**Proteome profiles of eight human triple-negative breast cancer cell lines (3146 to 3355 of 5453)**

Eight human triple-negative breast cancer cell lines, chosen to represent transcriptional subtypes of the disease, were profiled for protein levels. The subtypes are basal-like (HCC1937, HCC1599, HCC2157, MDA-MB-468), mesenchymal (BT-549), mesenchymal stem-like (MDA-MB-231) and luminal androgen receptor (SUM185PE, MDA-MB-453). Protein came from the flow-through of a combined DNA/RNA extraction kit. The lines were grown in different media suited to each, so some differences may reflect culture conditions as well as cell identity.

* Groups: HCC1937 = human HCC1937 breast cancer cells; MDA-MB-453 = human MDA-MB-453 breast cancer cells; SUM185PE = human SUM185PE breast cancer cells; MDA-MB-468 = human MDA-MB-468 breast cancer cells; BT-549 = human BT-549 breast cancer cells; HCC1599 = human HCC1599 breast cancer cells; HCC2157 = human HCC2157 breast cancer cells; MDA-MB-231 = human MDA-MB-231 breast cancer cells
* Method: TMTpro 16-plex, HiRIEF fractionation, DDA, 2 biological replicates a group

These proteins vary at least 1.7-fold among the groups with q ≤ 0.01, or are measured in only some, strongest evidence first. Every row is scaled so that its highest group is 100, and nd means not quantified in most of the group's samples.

gene,accession,name,HCC1937,MDA-MB-453,SUM185PE,MDA-MB-468,BT-549,HCC1599,HCC2157,MDA-MB-231
TIMM17A,Q99595,Mitochondrial import inner membrane translocase subunit Tim17-A,82,65,37,85,65,100,66,56
UBE2C,O00762,Ubiquitin-conjugating enzyme E2 C,76,68,31,61,64,100,57,61
KIZ,ENSP00000483065.1,kizuna centrosomal protein,89,92,53,52,100,41,42,84
SUCLA2,ENSP00000493977.1,succinate-CoA ligase ADP-forming subunit beta,72,100,69,41,61,58,46,58
SIVA1,ENSP00000485991.1,SIVA1 apoptosis inducing factor,70,100,40,40,66,46,56,59
TP63,Q9H3D4,Tumor protein 63,100,55,70,43,49,43,40,50
TLN1,Q9Y490,Talin-1,41,59,54,100,81,53,68,90
HPCAL1,P37235,Hippocalcin-like protein 1,90,42,49,52,55,34,39,100
CCAR2,Q8N163,Cell cycle and apoptosis regulator protein 2,57,70,90,59,100,50,65,56
HLTF,ENSP00000420745.1,helicase like transcription factor,56,100,40,57,53,75,76,41
CDCA3,Q99618,Cell division cycle-associated protein 3,100,36,33,51,89,48,36,58
EPHA1,P21709,Ephrin type-A receptor 1,74,57,100,70,41,56,56,49
LYRM1,ENSP00000454890.1,LYR motif containing 1,100,34,59,34,62,66,76,48
CDC7,O00311,Cell division cycle 7-related protein kinase,63,100,40,76,71,80,87,66
IMPACT,Q9P2X3,Protein IMPACT,92,100,46,65,51,81,65,73
CCDC88A,ENSP00000404431.3,coiled-coil domain containing 88A,67,31,31,39,55,49,29,100
ZNF282,Q9UDV7,Zinc finger protein 282,100,53,54,46,40,56,60,46
SIMC1,Q8NDZ2,SUMO-interacting motif-containing protein 1,76,44,58,87,65,100,93,94
SYNJ2BP-COX16,ENSP00000482133.1,SYNJ2BP-COX16 readthrough,81,100,98,56,58,48,40,49
ZNF618,Q5T7W0,Zinc finger protein 618,65,43,40,45,52,64,100,48
PRPS2,P11908,Ribose-phosphate pyrophosphokinase 2,75,51,43,86,64,73,100,81
BMPR2,Q13873,Bone morphogenetic protein receptor type-2,43,70,56,70,100,45,57,64
SPRYD3,Q8NCJ5,SPRY domain-containing protein 3,61,48,100,57,62,47,47,64
CDC37,Q16543,Hsp90 co-chaperone Cdc37,57,45,38,100,47,41,45,58
ME3,Q16798,"NADP-dependent malic enzyme, mitochondrial",58,56,40,67,45,39,38,100
EEF2K,O00418,Eukaryotic elongation factor 2 kinase,59,92,62,47,77,59,100,56
SMARCE1,Q969G3,SWI/SNF-related matrix-associated actin-dependent regulator of chromatin subfamily E member 1,83,81,100,76,31,87,68,59
CKAP2L,Q8IYA6,Cytoskeleton-associated protein 2-like,100,62,43,56,87,78,56,94
ANXA5,P08758,Annexin A5,57,59,55,48,100,51,43,94
UBTD1,Q9HAC8,Ubiquitin domain-containing protein 1,44,32,57,39,100,61,41,46
LASP1,Q14847,LIM and SH3 domain protein 1,100,51,50,51,49,45,41,89
NSUN6,Q8TEA1,tRNA (cytosine(72)-C(5))-methyltransferase NSUN6,73,72,84,47,78,94,100,89
PROM2,Q8N271,Prominin-2,100,86,48,94,37,49,92,45
MBD6,Q96DN6,Methyl-CpG-binding domain protein 6,56,48,100,46,54,60,49,40
DNAJC15,Q9Y5T4,DnaJ homolog subfamily C member 15,83,58,43,91,100,58,43,98
NADK2,Q4G0N4,"NAD kinase 2, mitochondrial",52,54,70,46,45,52,100,49
LYPLA1,ENSP00000484280.1,lysophospholipase 1,70,44,58,45,61,78,100,40
PPIL2,ENSP00000506219.1,peptidylprolyl isomerase like 2,47,100,59,71,61,80,82,51
PAX9,P55771,Paired box protein Pax-9,38,100,68,48,30,46,37,46
NOB1,Q9ULX3,RNA-binding protein NOB1,50,47,42,74,77,62,100,55
SOX11,P35716,Transcription factor SOX-11,57,41,100,55,63,69,52,49
CASC3,O15234,Protein CASC3,100,35,51,58,36,90,27,49
IRAK1,P51617,Interleukin-1 receptor-associated kinase 1,55,62,57,100,82,46,54,55
CCDC6,Q16204,Coiled-coil domain-containing protein 6,55,55,100,53,40,48,35,38
ALS2CL,Q60I27,ALS2 C-terminal-like protein,100,49,86,68,38,55,51,85
TTC8,ENSP00000482721.1,tetratricopeptide repeat domain 8,64,100,93,40,52,39,46,76
SPIRE2,Q8WWL2,Protein spire homolog 2,100,70,48,90,63,83,67,56
ENDOG,Q14249,"Endonuclease G, mitochondrial",40,81,59,45,40,50,100,41
RAB2A,P61019,Ras-related protein Rab-2A,53,44,64,43,71,66,100,46
ZNF264,O43296,Zinc finger protein 264,76,48,100,59,44,45,58,49
RAB5B,P61020,Ras-related protein Rab-5B,45,55,100,43,56,46,60,64
TARBP1,Q13395,tRNA (guanosine(18)-2'-O)-methyltransferase TARBP1,31,50,46,58,37,48,100,29
OGFOD2,Q6N063,2-oxoglutarate and iron-dependent oxygenase domain-containing protein 2,97,90,100,62,41,55,67,66
NRIP1,P48552,Nuclear receptor-interacting protein 1,61,100,76,92,44,61,51,54
QSER1,ENSP00000496900.1,glutamine and serine rich 1,48,55,52,100,58,78,66,55
TMCO3,Q6UWJ1,Transmembrane and coiled-coil domain-containing protein 3,73,100,77,83,82,55,34,67
SLC25A20,O43772,Mitochondrial carnitine/acylcarnitine carrier protein,65,44,100,56,77,62,72,51
FAM169A,ENSP00000424578.1,family with sequence similarity 169 member A,100,58,91,76,48,86,44,92
GALNS,P34059,N-acetylgalactosamine-6-sulfatase,91,48,100,70,53,59,91,50
AHCY,P23526,Adenosylhomocysteinase,49,64,72,40,49,57,100,49
JPH2,Q9BR39,Junctophilin-2,100,50,47,98,71,58,73,60
NECTIN1,Q15223,Nectin-1,58,100,48,53,40,53,79,45
MAN2B1,O00754,Lysosomal alpha-mannosidase,84,80,100,59,43,56,71,60
SLAIN2,Q9P270,SLAIN motif-containing protein 2,52,56,100,62,73,58,35,57
M6PR,P20645,Cation-dependent mannose-6-phosphate receptor,89,77,90,63,100,49,77,69
RAB13,P51153,Ras-related protein Rab-13,42,92,64,48,58,49,100,48
CENPF,P49454,Centromere protein F,96,78,40,58,46,100,36,73
RNF135,Q8IUD6,E3 ubiquitin-protein ligase RNF135,55,83,48,59,51,64,44,100
TBC1D14,Q9P2M4,TBC1 domain family member 14,49,55,100,59,64,96,72,64
KIF4A,O95239,Chromosome-associated kinesin KIF4A,61,84,40,100,90,66,50,95
TSPAN14,ENSP00000361230.2,tetraspanin 14,38,51,57,56,51,52,100,62
LIPA,ENSP00000413019.2,"lipase A, lysosomal acid type",92,79,63,63,39,88,100,61
OSBPL2,Q9H1P3,Oxysterol-binding protein-related protein 2,58,77,85,53,46,61,100,54
CDC25C,P30307,M-phase inducer phosphatase 3,79,65,44,54,100,59,57,59
PDE8A,O60658,"High affinity cAMP-specific and IBMX-insensitive 3',5'-cyclic phosphodiesterase 8A",48,42,100,53,54,79,54,54
PGD,P52209,"6-phosphogluconate dehydrogenase, decarboxylating",59,100,75,88,91,47,87,69
SDHAF3,Q9NRP4,"Succinate dehydrogenase assembly factor 3, mitochondrial",80,42,57,37,55,72,100,44
SLC7A5,Q01650,Large neutral amino acids transporter small subunit 1,79,36,100,61,87,57,54,74
CDK14,O94921,Cyclin-dependent kinase 14,99,50,100,74,52,49,55,69
AGAP3,ENSP00000480655.1,"ArfGAP with GTPase domain, ankyrin repeat and PH domain 3",42,63,54,49,63,56,98,100
ZC3H11A,O75152,Zinc finger CCCH domain-containing protein 11A,66,77,63,64,54,100,72,48
CHST12,Q9NRB3,Carbohydrate sulfotransferase 12,63,54,53,81,100,46,51,60
MSANTD7,A0A1W2PQ72,Myb/SANT-like DNA-binding domain-containing protein 7,65,52,89,44,56,81,100,64
OARD1,Q9Y530,ADP-ribose glycohydrolase OARD1,70,52,53,97,42,56,56,100
GIPC2,Q8TF65,PDZ domain-containing protein GIPC2,100,50,64,80,41,57,70,55
RPGR,Q92834,X-linked retinitis pigmentosa GTPase regulator,45,60,40,52,65,49,58,100
CHIC2,ENSP00000421032.1,cysteine rich hydrophobic domain 2,53,52,42,45,100,56,45,59
CLIP1,ENSP00000497285.1,CAP-Gly domain containing linker protein 1,68,61,100,61,46,53,50,45
ERCC6L,Q2NKX8,DNA excision repair protein ERCC-6-like,56,68,43,56,86,54,100,85
SMARCC2,Q8TAQ2,SWI/SNF complex subunit SMARCC2,46,52,100,40,47,47,39,52
PTAR1,Q7Z6K3,Protein prenyltransferase alpha subunit repeat-containing protein 1,64,52,100,58,75,59,48,66
IFT57,Q9NWB7,Intraflagellar transport protein 57 homolog,78,48,66,74,100,61,70,96
DDX18,Q9NVP1,ATP-dependent RNA helicase DDX18,54,53,42,58,51,100,87,56
PANK2,Q9BZ23,"Pantothenate kinase 2, mitochondrial",86,50,100,67,73,40,79,73
NMNAT1,Q9HAN9,Nicotinamide/nicotinic acid mononucleotide adenylyltransferase 1,74,49,58,58,100,53,79,95
SNX8,Q9Y5X2,Sorting nexin-8,100,56,63,80,89,64,48,95
FDX2,Q6P4F2,"Ferredoxin-2, mitochondrial",56,50,47,100,48,38,40,58
LTV1,Q96GA3,Protein LTV1 homolog,58,50,41,100,93,64,69,84
PARD6B,Q9BYG5,Partitioning defective 6 homolog beta,67,59,100,56,45,57,82,62
DHRS13,Q6UX07,Dehydrogenase/reductase SDR family member 13,58,100,55,58,43,83,74,56
CEBPB,P17676,CCAAT/enhancer-binding protein beta,100,31,56,71,43,62,49,41
KYAT1,Q16773,Kynurenine--oxoglutarate transaminase 1,48,48,60,58,68,67,75,100
CEMIP2,Q9UHN6,Cell surface hyaluronidase CEMIP2,69,41,62,92,98,42,58,100
OGN,ENSP00000396709.1,osteoglycin,76,84,100,85,57,54,48,43
POGLUT1,Q8NBL1,Protein O-glucosyltransferase 1,100,50,52,52,66,45,44,68
TNKS1BP1,Q9C0C2,182 kDa tankyrase-1-binding protein,73,85,100,75,52,44,46,50
YAE1,Q9NRH1,Protein YAE1 homolog,80,56,42,100,64,71,46,69
FHDC1,Q9C0D6,FH2 domain-containing protein 1,67,57,100,84,45,97,75,45
ZFAND2B,ENSP00000388773.1,zinc finger AN1-type containing 2B,43,70,49,100,50,44,35,35
CBX6,ENSP00000216083.6,chromobox 6,57,75,100,51,67,65,93,57
PECR,Q9BY49,Peroxisomal trans-2-enoyl-CoA reductase,49,91,60,57,46,100,61,63
SUMO2,P61956,Small ubiquitin-related modifier 2,59,100,35,50,32,56,42,38
LGALS3BP,Q08380,Galectin-3-binding protein,66,35,88,60,39,45,100,71
TBC1D10B,Q4KMP7,TBC1 domain family member 10B,96,100,46,53,47,44,32,41
SMTN,P53814,Smoothelin,46,67,43,63,87,100,56,83
ABHD10,Q9NUJ1,"Palmitoyl-protein thioesterase ABHD10, mitochondrial",69,61,59,46,47,50,100,61
CNPY4,Q8N129,Protein canopy homolog 4,39,48,100,48,79,35,54,42
KCT2,Q8NC54,Keratinocyte-associated transmembrane protein 2,72,65,100,75,66,38,47,47
UNC13B,ENSP00000490228.1,unc-13 homolog B,36,61,39,60,67,59,100,50
PDIA4,ENSP00000286091.5,protein disulfide isomerase family A member 4,57,77,75,72,74,38,100,57
TRAF5,O00463,TNF receptor-associated factor 5,48,72,48,53,45,100,85,90
MEAK7,Q6P9B6,MTOR-associated protein MEAK7,100,47,39,66,41,61,73,66
DXO,O77932,Decapping and exoribonuclease protein,52,56,52,76,100,43,72,66
TMED8,Q6PL24,Protein TMED8,64,57,92,51,100,48,56,61
PSME3,P61289,Proteasome activator complex subunit 3,82,42,43,58,62,100,59,70
RNF141,ENSP00000435086.1,ring finger protein 141,43,43,100,45,43,48,54,55
ALDH7A1,ENSP00000489686.1,aldehyde dehydrogenase 7 family member A1,66,92,50,50,54,51,100,55
CFDP1,Q9UEE9,Craniofacial development protein 1,100,51,50,84,43,47,31,46
SNX24,Q9Y343,Sorting nexin-24,72,48,93,91,74,54,44,100
WASHC2A,Q641Q2,WASH complex subunit 2A,68,76,100,65,86,63,38,73
MPRIP,ENSP00000498253.1,myosin phosphatase Rho interacting protein,100,80,95,93,61,58,47,90
SMIM26,A0A096LP01,Small integral membrane protein 26,43,74,42,100,50,44,60,44
NSD3,Q9BZ95,Histone-lysine N-methyltransferase NSD3,52,59,57,48,73,100,52,49
FN1,P02751,Fibronectin,50,41,45,62,100,55,70,69
AAMP,ENSP00000416394.1,angio associated migratory cell protein,51,77,52,72,64,100,96,69
SLC25A15,Q9Y619,Mitochondrial ornithine transporter 1,36,59,42,42,62,63,100,43
PGM2,Q96G03,Phosphopentomutase,43,44,47,72,47,100,57,77
MLXIP,Q9HAP2,MLX-interacting protein,54,51,71,51,48,100,83,70
PARVA,Q9NVD7,Alpha-parvin,58,43,70,65,48,43,45,100
OSCP1,ENSP00000390820.2,organic solute carrier partner 1,55,47,100,56,74,40,55,66
IGFBP2,P18065,Insulin-like growth factor-binding protein 2,61,100,66,41,39,57,42,41
FAM221A,A4D161,Protein FAM221A,48,54,61,100,43,55,39,51
ATAD2B,Q9ULI0,ATPase family AAA domain-containing protein 2B,56,92,100,81,54,88,76,49
CASP2,P42575,Caspase-2,74,100,47,78,60,55,69,57
FBXO38,Q6PIJ6,F-box only protein 38,57,75,100,65,62,72,39,68
PPP1R2,ENSP00000400238.1,protein phosphatase 1 regulatory inhibitor subunit 2,100,36,36,39,37,38,30,36
FA2H,Q7L5A8,Fatty acid 2-hydroxylase,82,73,46,100,39,53,49,48
RIOX1,Q9H6W3,Ribosomal oxygenase 1,73,100,64,68,80,50,98,80
CRELD1,ENSP00000500961.2,cysteine rich with EGF like domains 1,49,71,100,46,55,69,89,79
LRSAM1,ENSP00000502441.1,leucine rich repeat and sterile alpha motif containing 1,67,85,95,51,66,100,93,60
DARS2,Q6PI48,"Aspartate--tRNA ligase, mitochondrial",84,69,54,58,59,74,100,46
GFPT1,Q06210,Glutamine--fructose-6-phosphate aminotransferase [isomerizing] 1,50,53,100,54,40,52,80,61
BTD,P43251,Biotinidase,56,74,100,41,93,65,56,62
CENPE,Q02224,Centromere-associated protein E,100,80,42,57,50,58,34,70
SAPCD2,Q86UD0,Suppressor APC domain-containing protein 2,70,100,57,58,37,51,64,32
DDX31,Q9H8H2,ATP-dependent DNA helicase DDX31,42,58,53,60,69,89,100,52
PALB2,Q86YC2,Partner and localizer of BRCA2,65,100,45,57,66,81,65,58
RUFY3,Q7L099,Protein RUFY3,44,53,100,54,44,48,43,46
UTP25,Q68CQ4,U3 small nucleolar RNA-associated protein 25 homolog,38,47,39,56,44,100,63,53
VANGL1,Q8TAA9,Vang-like protein 1,47,39,80,72,100,51,47,55
CTPS1,P17812,CTP synthase 1,54,49,51,92,88,57,100,72
CUEDC1,Q9NWM3,CUE domain-containing protein 1,78,40,100,34,34,60,34,49
MB21D2,Q8IYB1,Nucleotidyltransferase MB21D2,70,100,65,44,86,53,44,47
PGAP6,ENSP00000250930.3,post-glycosylphosphatidylinositol attachment to proteins 6,68,79,100,54,60,45,45,59
KPNA3,O00505,Importin subunit alpha-4,47,80,60,62,100,73,51,68
RGS12,O14924,Regulator of G-protein signaling 12,53,60,72,50,100,66,44,70
SMARCAL1,Q9NZC9,SWI/SNF-related matrix-associated actin-dependent regulator of chromatin subfamily A-like protein 1,40,80,61,70,64,72,100,61
PFKP,Q01813,"ATP-dependent 6-phosphofructokinase, platelet type",53,51,41,63,85,74,59,100
YIPF1,Q9Y548,Protein YIPF1,34,82,46,100,44,43,37,45
FAM83H,ENSP00000499217.1,family with sequence similarity 83 member H,100,49,41,48,33,44,38,31
METTL1,Q9UBP6,tRNA (guanine-N(7)-)-methyltransferase,86,51,100,57,75,64,81,41
TNRC6A,Q8NDV7,Trinucleotide repeat-containing gene 6A protein,54,67,100,56,86,66,46,70
RND3,ENSP00000386576.1,Rho family GTPase 3,66,65,56,81,84,78,47,100
SAMD12,ENSP00000435927.2,sterile alpha motif domain containing 12,100,36,41,47,29,37,35,42
SLC38A1,Q9H2H9,Sodium-coupled neutral amino acid symporter 1,40,57,49,58,100,58,79,57
BCKDHA,P12694,"2-oxoisovalerate dehydrogenase subunit alpha, mitochondrial",62,64,66,100,48,54,87,42
TBC1D23,Q9NUY8,TBC1 domain family member 23,44,64,62,64,61,58,77,100
MIGA2,Q7L4E1,Mitoguardin 2,100,51,93,65,47,60,56,53
RIOK2,Q9BVS4,Serine/threonine-protein kinase RIO2,53,58,69,85,100,52,98,86
TONSL,Q96HA7,Tonsoku-like protein,52,100,40,51,58,75,55,59
AURKA,O14965,Aurora kinase A,92,71,46,76,96,100,88,85
HSPD1,P10809,"60 kDa heat shock protein, mitochondrial",100,63,66,59,47,68,73,50
WDR1,ENSP00000371890.2,WD repeat domain 1,40,44,62,51,73,53,56,100
TOM1L2,Q6ZVM7,TOM1-like protein 2,100,65,60,57,70,42,46,59
MBLAC2,Q68D91,Acyl-coenzyme A thioesterase MBLAC2,47,55,79,60,77,60,100,68
RIC8B,Q9NVN3,Chaperone Ric-8B,44,47,55,54,100,49,64,88
MAPDA,Q6DHV7,N6-Methyl-AMP deaminase,100,77,65,79,44,71,62,63
PAK2,Q13177,Serine/threonine-protein kinase PAK 2,86,100,58,44,71,51,58,73
USP30,ENSP00000376535.2,ubiquitin specific peptidase 30,44,100,94,34,38,47,60,45
TAF3,ENSP00000508875.1,TATA-box binding protein associated factor 3,60,100,76,41,30,56,31,36
IPO7,O95373,Importin-7,48,51,89,67,73,60,96,100
PTPN21,Q16825,Tyrosine-protein phosphatase non-receptor type 21,36,36,62,58,79,42,39,100
RRM2,P31350,Ribonucleoside-diphosphate reductase subunit M2,56,100,39,92,70,58,54,73
CPNE7,Q9UBL6,Copine-7,67,49,51,62,78,100,82,68
RYBP,Q8N488,RING1 and YY1-binding protein,49,100,92,40,52,35,37,50
TMEM131L,A2VDJ0,Transmembrane protein 131-like,70,62,56,43,70,82,100,60
FOXO3,O43524,Forkhead box protein O3,100,49,64,73,45,69,42,42
FMNL2,Q96PY5,Formin-like protein 2,92,40,38,80,96,97,100,89
WRN,Q14191,Bifunctional 3'-5' exonuclease/ATP-dependent helicase WRN,41,48,55,55,89,60,100,50
SMC1A,Q14683,Structural maintenance of chromosomes protein 1A,74,100,87,60,41,77,37,64
CAP2,P40123,Adenylyl cyclase-associated protein 2,49,46,40,80,85,53,45,100
GALNT3,Q14435,Polypeptide N-acetylgalactosaminyltransferase 3,71,58,55,100,27,61,70,66
GNAI2,P04899,Guanine nucleotide-binding protein G(i) subunit alpha-2,65,72,70,48,97,45,65,100
GCA,ENSP00000233612.4,grancalcin,85,100,63,86,39,60,47,53
LIMK1,P53667,LIM domain kinase 1,41,56,78,40,49,42,92,100
WEE1,P30291,Wee1-like protein kinase,46,71,85,61,65,100,79,65
NPC2,P61916,NPC intracellular cholesterol transporter 2,76,59,100,44,46,51,52,71
RIN2,Q8WYP3,Ras and Rab interactor 2,69,53,74,74,46,50,100,85
SUV39H1,O43463,Histone-lysine N-methyltransferase SUV39H1,53,72,41,62,76,55,73,100
ARF6,P62330,ADP-ribosylation factor 6,79,69,100,51,81,56,48,90